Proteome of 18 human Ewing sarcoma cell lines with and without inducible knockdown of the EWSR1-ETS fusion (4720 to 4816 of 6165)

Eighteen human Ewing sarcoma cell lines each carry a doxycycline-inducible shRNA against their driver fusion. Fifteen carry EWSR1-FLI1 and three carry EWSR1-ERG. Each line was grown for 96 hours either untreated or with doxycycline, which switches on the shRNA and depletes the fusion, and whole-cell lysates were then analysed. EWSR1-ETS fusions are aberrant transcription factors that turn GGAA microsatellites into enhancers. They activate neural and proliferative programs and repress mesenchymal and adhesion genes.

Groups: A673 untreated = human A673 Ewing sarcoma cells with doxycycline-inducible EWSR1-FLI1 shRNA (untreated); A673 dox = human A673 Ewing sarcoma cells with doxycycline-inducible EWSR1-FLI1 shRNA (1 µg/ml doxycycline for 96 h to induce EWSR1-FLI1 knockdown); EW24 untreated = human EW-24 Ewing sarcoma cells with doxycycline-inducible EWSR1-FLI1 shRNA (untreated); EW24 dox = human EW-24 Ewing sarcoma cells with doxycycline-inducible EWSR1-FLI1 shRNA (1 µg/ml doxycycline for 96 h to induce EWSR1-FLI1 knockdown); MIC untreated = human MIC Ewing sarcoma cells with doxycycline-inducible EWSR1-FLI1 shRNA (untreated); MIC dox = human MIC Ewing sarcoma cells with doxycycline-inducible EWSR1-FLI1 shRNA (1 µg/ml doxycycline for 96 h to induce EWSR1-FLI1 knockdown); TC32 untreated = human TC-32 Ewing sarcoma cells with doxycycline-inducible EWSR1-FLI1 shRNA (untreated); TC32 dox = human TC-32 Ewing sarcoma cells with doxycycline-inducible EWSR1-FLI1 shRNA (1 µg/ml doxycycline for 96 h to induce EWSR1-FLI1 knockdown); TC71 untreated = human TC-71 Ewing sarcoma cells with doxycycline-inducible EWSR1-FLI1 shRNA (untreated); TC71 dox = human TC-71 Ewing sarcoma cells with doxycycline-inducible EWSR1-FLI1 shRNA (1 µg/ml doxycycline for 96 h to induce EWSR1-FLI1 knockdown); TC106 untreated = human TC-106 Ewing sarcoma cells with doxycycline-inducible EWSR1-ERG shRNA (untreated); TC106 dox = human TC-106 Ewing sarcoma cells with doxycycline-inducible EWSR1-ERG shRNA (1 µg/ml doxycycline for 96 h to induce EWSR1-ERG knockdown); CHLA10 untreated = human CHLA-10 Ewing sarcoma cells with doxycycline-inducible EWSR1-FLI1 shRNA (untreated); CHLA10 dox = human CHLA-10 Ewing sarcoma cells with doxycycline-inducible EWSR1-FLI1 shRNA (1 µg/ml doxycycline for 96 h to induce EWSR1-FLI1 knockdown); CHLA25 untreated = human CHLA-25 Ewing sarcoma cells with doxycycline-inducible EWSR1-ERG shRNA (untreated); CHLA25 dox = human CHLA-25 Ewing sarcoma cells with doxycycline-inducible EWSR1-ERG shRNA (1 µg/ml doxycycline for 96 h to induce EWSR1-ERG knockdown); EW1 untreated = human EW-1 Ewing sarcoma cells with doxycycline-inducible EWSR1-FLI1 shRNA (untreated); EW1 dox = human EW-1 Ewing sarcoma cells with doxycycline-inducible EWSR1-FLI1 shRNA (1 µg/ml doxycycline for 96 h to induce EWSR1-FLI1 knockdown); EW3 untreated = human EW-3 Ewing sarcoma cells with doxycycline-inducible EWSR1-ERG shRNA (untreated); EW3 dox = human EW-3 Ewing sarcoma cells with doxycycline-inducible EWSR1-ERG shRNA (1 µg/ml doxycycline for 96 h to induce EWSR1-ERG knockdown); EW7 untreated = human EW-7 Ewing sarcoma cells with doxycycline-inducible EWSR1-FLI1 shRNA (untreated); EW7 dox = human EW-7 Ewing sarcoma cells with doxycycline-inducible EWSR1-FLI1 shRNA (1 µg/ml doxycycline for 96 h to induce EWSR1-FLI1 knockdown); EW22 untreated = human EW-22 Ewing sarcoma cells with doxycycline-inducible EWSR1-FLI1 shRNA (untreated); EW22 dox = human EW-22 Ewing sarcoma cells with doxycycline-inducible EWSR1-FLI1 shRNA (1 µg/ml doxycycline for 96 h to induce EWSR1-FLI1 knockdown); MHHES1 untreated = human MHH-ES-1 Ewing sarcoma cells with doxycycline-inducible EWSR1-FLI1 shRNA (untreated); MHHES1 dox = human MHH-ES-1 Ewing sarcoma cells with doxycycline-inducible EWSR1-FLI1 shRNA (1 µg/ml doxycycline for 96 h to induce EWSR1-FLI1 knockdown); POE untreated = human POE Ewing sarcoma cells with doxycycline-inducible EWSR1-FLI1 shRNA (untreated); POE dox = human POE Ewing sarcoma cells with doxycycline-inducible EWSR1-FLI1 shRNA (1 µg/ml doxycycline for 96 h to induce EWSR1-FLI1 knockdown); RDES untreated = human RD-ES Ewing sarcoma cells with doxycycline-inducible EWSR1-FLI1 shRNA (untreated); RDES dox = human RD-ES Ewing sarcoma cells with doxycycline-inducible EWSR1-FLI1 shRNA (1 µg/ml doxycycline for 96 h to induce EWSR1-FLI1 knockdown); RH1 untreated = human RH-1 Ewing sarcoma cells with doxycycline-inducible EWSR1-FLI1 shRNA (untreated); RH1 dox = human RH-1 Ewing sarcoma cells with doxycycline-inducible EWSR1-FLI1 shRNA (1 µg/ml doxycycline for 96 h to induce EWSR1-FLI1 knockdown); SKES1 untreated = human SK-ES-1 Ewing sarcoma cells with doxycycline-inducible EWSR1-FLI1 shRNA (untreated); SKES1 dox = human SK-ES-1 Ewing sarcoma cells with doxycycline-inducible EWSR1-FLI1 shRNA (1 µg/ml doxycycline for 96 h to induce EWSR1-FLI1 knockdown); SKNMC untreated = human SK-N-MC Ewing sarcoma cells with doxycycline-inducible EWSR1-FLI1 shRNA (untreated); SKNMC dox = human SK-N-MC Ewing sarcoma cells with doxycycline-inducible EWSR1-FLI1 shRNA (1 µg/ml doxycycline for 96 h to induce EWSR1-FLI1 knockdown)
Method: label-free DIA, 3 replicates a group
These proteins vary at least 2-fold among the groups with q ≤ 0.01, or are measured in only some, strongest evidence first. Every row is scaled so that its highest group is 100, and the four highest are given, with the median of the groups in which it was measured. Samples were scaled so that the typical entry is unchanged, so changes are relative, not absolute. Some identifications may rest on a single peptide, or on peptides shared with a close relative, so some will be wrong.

symbol	protein_id	levels
DMAP1	Q9NPF5	RH1 dox (100), RH1 untreated (97), EW1 untreated (95), MIC untreated (85), median of 32 (60)
ZNHIT6	Q9NWK9	EW1 untreated (100), EW1 dox (92), CHLA10 dox (69), SKES1 dox (67), median of 16 (54)
LIPA	P38571	CHLA10 dox (100), EW1 dox (91), EW7 dox (86), RDES dox (83), median of 32 (57)
TOX4	O94842	EW1 untreated (100), EW24 dox (96), MHHES1 dox (84), EW24 untreated (77), median of 36 (55)
SETDB1	Q15047	CHLA10 dox (100), CHLA10 untreated (96), MHHES1 dox (89), MHHES1 untreated (81), median of 22 (57)
FIBP	O43427	MIC untreated (100), MIC dox (99), SKES1 dox (72), SKES1 untreated (67), median of 34 (41)
EIF3D	O15371	RH1 untreated (100), RH1 dox (100), MHHES1 untreated (97), SKES1 untreated (95), median of 36 (80)
STK4	Q13043	MIC dox (100), CHLA25 untreated (100), MIC untreated (92), EW7 dox (90), median of 36 (66)
CLP1	Q92989	TC106 untreated (100), TC71 untreated (94), CHLA10 untreated (88), TC106 dox (84), median of 32 (50)
RUVBL1	Q9Y265	TC106 dox (100), TC106 untreated (100), A673 untreated (99), EW3 untreated (91), median of 36 (70)
SUMO3	P55854	MIC untreated (100), MIC dox (100), RH1 dox (77), RH1 untreated (58), median of 8 (24)
MICU2	Q8IYU8	EW7 untreated (100), EW7 dox (82), TC32 dox (45), EW1 dox (41), median of 14 (30)
BLOC1S6	Q9UL45	EW7 untreated (100), TC106 untreated (90), RH1 untreated (86), MIC untreated (82), median of 36 (48)
SKIC2	Q15477	RDES dox (100), RDES untreated (89), EW3 dox (76), SKNMC untreated (63), median of 36 (45)
ECT2	Q9H8V3	TC71 untreated (100), POE untreated (61), A673 untreated (59), TC71 dox (59), median of 14 (41)
PRPF19	Q9UMS4	A673 untreated (100), TC71 untreated (91), A673 dox (87), MHHES1 dox (80), median of 36 (69)
NOP14	P78316	EW1 dox (100), EW22 dox (89), TC71 untreated (83), EW1 untreated (80), median of 36 (47)
EIF3H	O15372	TC71 untreated (100), EW1 untreated (96), CHLA25 dox (96), SKES1 untreated (95), median of 36 (76)
NUDCD2	Q8WVJ2	TC106 untreated (100), TC106 dox (98), EW3 untreated (97), SKNMC untreated (95), median of 36 (57)
ATG16L1	Q676U5	EW7 untreated (100), EW24 dox (90), EW7 dox (89), EW24 untreated (74), median of 30 (55)
RAB1A	P62820	POE untreated (100), RDES dox (88), POE dox (84), CHLA25 dox (82), median of 36 (60)
PPP2R1A	P30153	TC106 dox (100), EW3 untreated (98), TC32 untreated (95), EW3 dox (94), median of 36 (71)
MRPL21	Q7Z2W9	POE dox (100), POE untreated (95), RH1 dox (94), RH1 untreated (86), median of 34 (64)
MMRN2	Q9H8L6	RDES dox (100), RDES untreated (91), TC106 dox (60), TC106 untreated (59), median of 36 (35)
ACAD8	Q9UKU7	MHHES1 dox (100), MIC untreated (92), MIC dox (88), MHHES1 untreated (72), median of 32 (34)
MRPS18B	Q9Y676	SKES1 dox (100), TC71 untreated (94), EW1 dox (92), TC71 dox (90), median of 36 (63)
OTUD7B	Q6GQQ9	EW1 dox (100), MHHES1 dox (97), SKES1 dox (89), EW1 untreated (81), median of 16 (47)
KANK2	Q63ZY3	TC106 dox (100), A673 dox (90), POE untreated (89), POE dox (88), median of 36 (64)
MAGI3	Q5TCQ9	MIC dox (100), RH1 untreated (98), MIC untreated (82), POE dox (79), median of 36 (37)
PFDN1	O60925	TC106 dox (100), TC106 untreated (56), SKES1 dox (31), SKES1 untreated (31), median of 18 (20)
SOWAHC	Q53LP3	CHLA25 dox (100), A673 untreated (98), CHLA25 untreated (98), RH1 untreated (97), median of 22 (58)
DHX9	Q08211	CHLA10 untreated (100), EW3 untreated (97), EW3 dox (95), CHLA10 dox (94), median of 36 (79)
UBR4	Q5T4S7	RDES dox (100), A673 dox (88), RDES untreated (86), MHHES1 untreated (82), median of 36 (64)
SKP2	Q13309	EW1 untreated (100), EW24 untreated (89), EW1 dox (76), RDES untreated (72), median of 22 (34)
SNX9	Q9Y5X1	TC106 untreated (100), TC106 dox (96), RDES dox (89), RDES untreated (82), median of 34 (58)
CDC37	Q16543	RDES untreated (100), RDES dox (94), POE untreated (78), CHLA10 dox (77), median of 36 (66)
PCNP	Q8WW12	TC106 dox (100), EW7 dox (100), TC32 untreated (99), EW3 dox (94), median of 36 (58)
SLC12A9	Q9BXP2	EW24 untreated (100), EW24 dox (83), EW1 untreated (71), TC106 untreated (70), median of 24 (55)
STX10	O60499	EW1 untreated (100), EW1 dox (98), POE untreated (86), POE dox (86), median of 28 (51)
METTL26	Q96S19	EW3 dox (100), EW3 untreated (94), TC32 untreated (8), TC32 dox (8)
MTMR2	Q13614	EW1 dox (100), EW1 untreated (94), TC106 dox (63), TC106 untreated (60), median of 32 (43)
MRPL44	Q9H9J2	EW1 dox (100), POE dox (99), RH1 dox (98), POE untreated (95), median of 36 (74)
FAM76B	Q5HYJ3	MHHES1 untreated (100), SKNMC dox (83), SKNMC untreated (81), MHHES1 dox (79), median of 6 (79)
TCP1	P17987	RDES dox (100), TC71 untreated (95), TC106 dox (91), RDES untreated (88), median of 36 (70)
STAM2	O75886	MHHES1 dox (100), MHHES1 untreated (89), TC32 dox (67), TC32 untreated (64), median of 8 (35)
CLDN5	O00501	MHHES1 dox (100), MHHES1 untreated (1)
UBR1	Q8IWV7	CHLA25 dox (100), RDES dox (84), CHLA25 untreated (79), A673 dox (77), median of 18 (51)
CDKN2AIPNL	Q96HQ2	TC106 dox (100), A673 dox (80), CHLA25 untreated (68), TC106 untreated (67), median of 16 (25)
DOHH	Q9BU89	SKNMC untreated (100), RH1 dox (98), RH1 untreated (98), POE untreated (97), median of 22 (76)
INTS6	Q9UL03	TC71 untreated (100), TC71 dox (96), EW1 dox (93), TC32 untreated (89), median of 32 (49)
ACTR2	P61160	A673 dox (100), MIC untreated (99), MIC dox (98), RDES untreated (98), median of 36 (74)
TUFM	P49411	EW1 dox (100), CHLA25 dox (84), MHHES1 dox (78), TC106 dox (76), median of 36 (60)
DEK	P35659	CHLA10 dox (100), MIC untreated (97), MIC dox (89), CHLA10 untreated (86), median of 36 (50)
HPS5	Q9UPZ3	EW3 dox (100), TC32 dox (95), TC32 untreated (93), EW3 untreated (78), median of 6 (78)
RPL17	P18621	TC32 untreated (100), TC71 untreated (90), MHHES1 untreated (88), RDES untreated (85), median of 36 (66)
CDK3	Q00526	EW22 dox (100), CHLA10 dox (93), CHLA25 dox (93), EW22 untreated (88), median of 36 (51)
HMGN4	O00479	MHHES1 dox (100), EW22 dox (95), POE dox (85), MHHES1 untreated (69), median of 36 (45)
EIF2S1	P05198	RDES dox (100), EW1 untreated (95), RDES untreated (93), TC71 untreated (92), median of 36 (61)
AKAP8	O43823	CHLA10 dox (100), CHLA10 untreated (95), RH1 dox (82), SKES1 dox (81), median of 36 (68)
YIF1A	O95070	MHHES1 dox (100), SKNMC untreated (96), POE untreated (90), SKES1 dox (81), median of 18 (72)
SRSF10	O75494	CHLA10 dox (100), CHLA10 untreated (96), TC71 dox (85), EW22 untreated (76), median of 36 (62)
SULF2	Q8IWU5	EW22 untreated (100), EW22 dox (89), EW24 untreated (65), CHLA10 untreated (63), median of 18 (51)
RBM4	Q9BWF3	TC71 dox (100), SKNMC untreated (87), MHHES1 dox (82), SKNMC dox (78), median of 36 (63)
RABL3	Q5HYI8	MIC untreated (100), EW7 dox (94), CHLA10 dox (86), MIC dox (85), median of 34 (68)
UBL7	Q96S82	MHHES1 untreated (100), POE untreated (96), TC71 untreated (86), SKNMC untreated (79), median of 24 (64)
CDC42EP1	Q00587	MHHES1 dox (100), MHHES1 untreated (72), EW7 untreated (41), MIC untreated (35), median of 36 (23)
PHC2	Q8IXK0	EW24 dox (100), CHLA10 dox (95), A673 untreated (91), EW3 dox (90), median of 34 (71)
MCM3AP	O60318	EW22 dox (100), EW24 dox (100), EW22 untreated (75), A673 dox (71), median of 20 (40)
USP30	Q70CQ3	MHHES1 dox (100), MHHES1 untreated (53), POE dox (26), POE untreated (17), median of 6 (17)
DYNLL1	P63167	EW24 untreated (100), EW24 dox (93), EW3 untreated (77), MIC dox (76), median of 36 (59)
FBLIM1	Q8WUP2	EW22 dox (100), EW22 untreated (77), POE dox (52), A673 dox (41), median of 10 (30)
SKI	P12755	SKNMC dox (100), TC32 untreated (44), TC32 dox (42), SKNMC untreated (40), median of 8 (36)
WDR4	P57081	TC71 untreated (100), TC71 dox (80), CHLA10 untreated (70), CHLA10 dox (60), median of 14 (37)
MRE11	P49959	SKNMC dox (100), RH1 dox (88), RH1 untreated (85), MHHES1 dox (81), median of 36 (54)
NUB1	Q9Y5A7	TC106 dox (100), EW22 dox (96), EW24 dox (92), MIC dox (75), median of 36 (41)
OTUB1	Q96FW1	A673 dox (100), A673 untreated (99), EW22 dox (88), CHLA25 dox (88), median of 36 (65)
PMVK	Q15126	CHLA10 untreated (100), TC106 dox (99), MIC untreated (98), EW7 dox (98), median of 36 (80)
PCK1	P35558	EW7 dox (100), EW7 untreated (56), SKNMC dox (7), SKNMC untreated (3)
NUDT8	Q8WV74	SKES1 untreated (100), SKES1 dox (95), SKNMC dox (53), SKNMC untreated (47), median of 6 (47)
DNAJC16	Q9Y2G8	EW22 dox (100), MHHES1 dox (95), SKES1 dox (87), SKES1 untreated (81), median of 16 (58)
PTPRB	P23467	TC106 untreated (100), EW7 dox (87), CHLA25 untreated (80), EW7 untreated (73), median of 36 (52)
TUBA1C	Q9BQE3	RDES dox (100), RDES untreated (92), CHLA25 untreated (82), RH1 dox (75), median of 36 (58)
HPS6	Q86YV9	EW1 untreated (100), RH1 untreated (97), EW1 dox (95), RH1 dox (93), median of 10 (35)
LOXL1	Q08397	A673 dox (100), A673 untreated (34), EW22 dox (28), RDES dox (23), median of 6 (23)
TAP2	Q03519	EW7 untreated (100), TC32 dox (67), EW7 dox (67), TC32 untreated (56), median of 14 (17)
NT5DC3	Q86UY8	EW24 dox (100), EW24 untreated (87), TC32 dox (65), SKES1 dox (61), median of 12 (37)
VILL	O15195	TC106 untreated (100), TC106 dox (97), CHLA25 untreated (96), TC71 untreated (89), median of 36 (62)
CCDC6	Q16204	SKNMC untreated (100), CHLA25 dox (99), CHLA25 untreated (99), TC106 untreated (88), median of 36 (59)
SEMA4C	Q9C0C4	POE dox (100), POE untreated (92), MIC untreated (76), MIC dox (71), median of 10 (28)
CLIP2	Q9UDT6	EW7 untreated (100), TC71 untreated (83), MIC untreated (67), MIC dox (66), median of 36 (37)
SLC67A1	Q96BI1	EW7 dox (100), SKNMC dox (96), CHLA25 dox (91), SKNMC untreated (83), median of 8 (56)
RPL10A	P62906	TC71 untreated (100), TC32 untreated (100), EW1 untreated (97), RDES untreated (95), median of 36 (79)
RRAGB	Q5VZM2	EW24 dox (100), EW24 untreated (89), CHLA10 dox (84), CHLA10 untreated (84), median of 26 (61)
STOML2	Q9UJZ1	EW1 dox (100), TC71 dox (98), CHLA10 dox (97), SKES1 dox (83), median of 36 (65)
MIPEP	Q99797	RH1 dox (100), RH1 untreated (96), EW1 dox (81), TC106 dox (80), median of 24 (42)
CCDC85C	A6NKD9	EW22 dox (100), MIC untreated (88), MIC dox (82), SKES1 dox (81), median of 10 (32)
METAP2	P50579	A673 dox (100), CHLA10 dox (96), CHLA10 untreated (94), EW3 dox (87), median of 36 (56)